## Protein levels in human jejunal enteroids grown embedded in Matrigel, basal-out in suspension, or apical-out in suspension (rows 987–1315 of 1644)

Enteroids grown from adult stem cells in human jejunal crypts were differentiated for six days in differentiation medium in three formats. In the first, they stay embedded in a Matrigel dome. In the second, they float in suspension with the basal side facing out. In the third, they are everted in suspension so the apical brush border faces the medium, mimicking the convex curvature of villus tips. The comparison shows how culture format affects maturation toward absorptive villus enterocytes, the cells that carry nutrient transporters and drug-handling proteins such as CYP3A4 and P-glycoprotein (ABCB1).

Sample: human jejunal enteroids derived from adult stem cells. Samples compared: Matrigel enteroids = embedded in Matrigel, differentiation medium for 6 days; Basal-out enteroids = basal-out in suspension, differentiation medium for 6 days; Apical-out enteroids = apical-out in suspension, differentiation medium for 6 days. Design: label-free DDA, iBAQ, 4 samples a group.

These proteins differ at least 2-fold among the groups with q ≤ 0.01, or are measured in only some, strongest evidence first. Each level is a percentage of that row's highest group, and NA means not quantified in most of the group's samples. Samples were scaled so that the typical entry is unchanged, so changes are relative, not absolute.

gene	Matrigel enteroids	Basal-out enteroids	Apical-out enteroids
NRDC	100	67	36
ECHS1	44	68	100
MED17	100	49	20
PPAN	100	63	27
HSP90AB1	100	78	48
CKMT1A	49	100	69
PLEKHA7	36	73	100
COX6B1	38	100	85
SLX9	100	54	25
RMDN3	46	46	100
MYOF	100	47	42
ARHGAP18	42	53	100
TSSC4	28	24	100
MYH10	100	37	76
FBXO22	100	55	37
CYBA	81	100	30
TRAP1	100	74	49
RAP1B/RAP1BL	48	73	100
Dr1	100	37	30
SND1	100	75	49
DOLK	49	28	100
FAM83F	56	100	22
ATOX1	34	36	100
SLC3A2	100	43	91
CAB39	47	72	100
FAM83B	42	100	63
CPT1A	48	53	100
GATA4	41	64	100
FGD4	34	62	100
Lgalsl	33	47	100
LRPAP1	100	29	48
CYP4F11	28	89	100
Cltb	22	54	100
DHRS1	47	84	100
TSTD1	43	37	100
METTL15	100	86	24
CHD4	100	74	37
GSTM2	100	32	69
PKP4	100	43	40
CSTF2T	100	29	28
TMED8	100	32	26
FCHO2	37	62	100
GALNS	34	81	100
SMDT1	42	68	100
STK10	100	42	38
PLEKHS1	40	50	100
HMBS	100	34	33
IFT25	100	41	51
PTDSS1	100	75	32
PLGRKT	41	56	100
NIPSNAP3A	41	58	100
CORO1A	100	37	47
METAP1	100	52	39
GBF1	47	62	100
NOC3L	100	56	31
INTS5	100	70	27
CASP6	50	61	100
ALOX5	29	67	100
BZW2	100	84	39
SARG	57	44	100
UBA7	35	100	77
Cpeb4	35	100	88
SLC16A1	85	100	42
RPS10	100	75	43
SPAG9	41	56	100
ENDOD1	100	31	64
ATP6V1C1	41	68	100
COL18A1	100	35	79
METTL26	100	76	33
NOB1	100	43	23
HECTD1	34	100	47
CHMP5	42	67	100
PIK3C2B	100	88	27
DHRS7	41	39	100
MON1A	37	100	88
CDK9	100	64	39
CAPN5	34	100	89
PLA2G4A	100	42	34
NUDT16	44	42	100
ABHD6	55	26	100
CA2	35	66	100
ORC3	100	44	26
NUB1	30	52	100
MINDY1	38	100	75
HMGCS2	23	53	100
EEFSEC	100	25	62
Eed	100	29	37
LPCAT2	100	40	55
PRPSAP1	100	59	40
PTGFRN	100	78	43
KLC1	100	52	34
TWF1	44	68	100
SFT2D2	43	100	31
GAK	44	100	86
TMEM176B	37	100	51
HSPBP1	100	93	35
RPL28	100	79	49
GEMIN4	100	67	24
RANBP6	100	68	37
GTF2E1	100	73	39
LIPH	30	58	100
SUCLG2	39	75	100
RRP15	100	62	37
Tspan3	29	71	100
TRMT112	100	46	37
PMPCB	23	100	56
IRF6	64	100	39
CALU	100	60	40
COX5A	42	89	100
TTC38	46	100	96
TES	59	41	100
MCAT	100	74	42
CTSD	39	75	100
MPST	45	72	100
EMB	48	32	100
MID1	25	27	100
DDX5	100	89	46
Rps13	100	83	48
CNDP2	41	49	100
PHKA2	35	69	100
USP12	42	68	100
GTF3C4	100	37	28
CIB1	44	87	100
IMPDH1	31	100	94
Sbno1	100	48	30
NAA15	100	71	44
VPS37A	37	55	100
SHTN1	41	38	100
XPOT	100	74	48
SLFN5	100	63	28
JMJD7	100	44	41
NUBP1	100	46	84
MRPS17	100	59	36
TSC22D1	100	38	55
VIL1	44	61	100
WASHC2A	38	34	100
PRDX1	45	56	100
PARP9	44	100	23
LAMB2	34	37	100
OXR1	81	25	100
XYLB	37	58	100
PPP1R8	100	80	45
CSTF1	100	61	39
PRPS2	100	55	37
TIMM8B	84	100	49
PRPF31	100	62	33
CLDN7	49	100	77
COMMD5	100	27	54
DDX51	100	54	32
POLR1A	80	100	29
ANXA4	49	65	100
SP1	100	58	37
RPL18	100	85	44
FCGRT	45	100	60
PTPN1	100	37	40
LSM14B	100	82	36
RPS6KA1	46	74	100
CDH1	49	89	100
NUP58	100	66	42
SFXN5	32	100	91
RPL18A	100	84	41
PDX1	34	100	72
EHHADH	41	72	100
SERPINC1	49	100	26
ERI1	100	76	32
Iqsec2	36	57	100
POFUT1	51	29	100
Myl6	42	51	100
PSIP1	100	56	41
EXOSC6	100	53	33
PPM1G	100	82	43
CRYBG2	40	66	100
FASTKD2	88	100	42
REXO2	100	27	64
PTRH2	100	77	39
PLEKHA1	28	70	100
STK39	42	100	66
CRYZ	43	59	100
NF1	82	100	35
MBOAT1	28	82	100
PGPEP1	42	100	61
AUH	41	69	100
TMEM102	57	41	100
CHKA	26	32	100
CHAMP1	100	55	37
PRKCZ	32	77	100
FAHD2A/FAHD2B	100	59	42
BLVRB	46	81	100
MRTO4	100	65	38
GFPT1	47	95	100
TOR1B	55	25	100
UTP3	100	58	43
EEPD1	100	45	30
HECTD4	40	60	100
WDR20	38	56	100
GALC	37	52	100
AFG2A	100	48	41
DLD	43	71	100
FDPS	100	95	48
FLCN	40	72	100
PRPF38A	100	63	44
Tubb5	100	72	46
PKN1	100	44	96
PFAS	100	79	43
CFL2	100	34	77
VIRMA	100	79	43
ATP5MK	49	66	100
Snrpd1	100	82	49
SF1	49	59	100
CRAT	42	75	100
COX4I1	41	100	86
HARS2	30	100	65
TRMT1L	100	58	36
MGME1	100	59	33
HLA-G	40	80	100
SLC30A9	42	69	100
PIK3AP1	100	52	35
ELAC2	100	96	42
SCRN3	49	40	100
TFRC	63	100	46
Rbbp4	100	89	33
CAD	100	70	45
TMX3	100	82	31
AMPD2	63	100	40
EXOSC8	100	41	32
TXNDC17	44	78	100
Trp53i11	41	100	71
THOC3	100	71	36
SERINC1	43	75	100
ORC4	100	63	44
SORD	52	100	41
CAP1	49	67	100
PES1	100	70	43
GPX2	59	100	45
MSMO1	100	98	49
MBNL2	96	46	100
PDE4DIP	30	59	100
GSK3B	100	78	34
UBQLN2	100	34	49
ESRRA	32	100	52
TM9SF2	48	100	68
CCDC51	100	52	44
ZC3H13	94	100	35
PSAT1	100	42	55
AFG2B	100	36	66
EIF2A	99	100	45
PRXL2A	44	100	96
RRP9	100	69	41
DNAJB12	30	58	100
CD81	100	61	27
TTC7A	99	38	100
CEBPZ	100	47	40
Tomm40l	36	100	66
PFKFB2	47	89	100
SUCLG1	49	78	100
HDAC4	41	31	100
SEC23A	48	77	100
TFAM	100	88	38
ARHGAP27	32	65	100
DHX32	100	80	33
SLC67A1	43	71	100
IST1	46	75	100
CIAO2B	100	60	46
PDLIM4	100	31	62
DPY19L1	100	27	32
LACTB	41	53	100
HSPA2	90	100	30
PDCD6IP	46	69	100
NDUFAF4	85	100	32
EIF1AD	100	93	48
SGSM3	77	100	29
MED12	100	98	30
DNTTIP2	100	63	32
NENF	43	37	100
PAPSS1	93	45	100
APOBEC3C	100	76	35
LYAR	100	55	36
ITPKC	43	55	100
PPP2R1B	97	100	42
C8orf33	100	57	35
SLC39A14	37	100	84
SLC30A1	45	74	100
IMUP	41	32	100
TMEM41B	38	100	53
TUBG1/TUBG2	100	94	36
SYTL1	100	54	31
TMED5	47	62	100
TEP1	42	91	100
MTM1	46	89	100
TMEM126B	44	96	100
ACOT9	73	48	100
LARP1	100	80	44
CLIC4	100	48	56
UQCC2	100	73	37
HINT3	43	93	100
ZNG1A/ZNG1B/ZNG1E/…	100	53	31
TANC1	100	48	36
NOP2	100	89	47
TFIP11	81	100	40
VTA1	46	64	100
TFB1M	100	66	32
SCRN2	41	93	100
XRCC4	100	72	38
LETM1	45	89	100
ITPR2	100	43	67
EIF4E2	95	100	35
POLR2E	100	54	34
ST3GAL1	100	37	28
MPC2	49	76	100
CKAP5	100	66	37
HAUS2	100	53	32
BCL10	35	100	49
RIN1	100	64	37
GNS	42	44	100
INTS1	100	78	42
ARFGEF2	46	85	100
AGPAT1	38	61	100
WDR18	100	71	44
MYCBP	41	100	70
DMD	100	48	29
C11orf98	100	69	43
ATP2A3	31	86	100
TMEM106B	31	59	100
MADD	100	31	28
ATP5PD	49	64	100
BROX	49	68	100
HMGN5	100	75	44
PYROXD1	37	65	100
EPHA2	100	52	30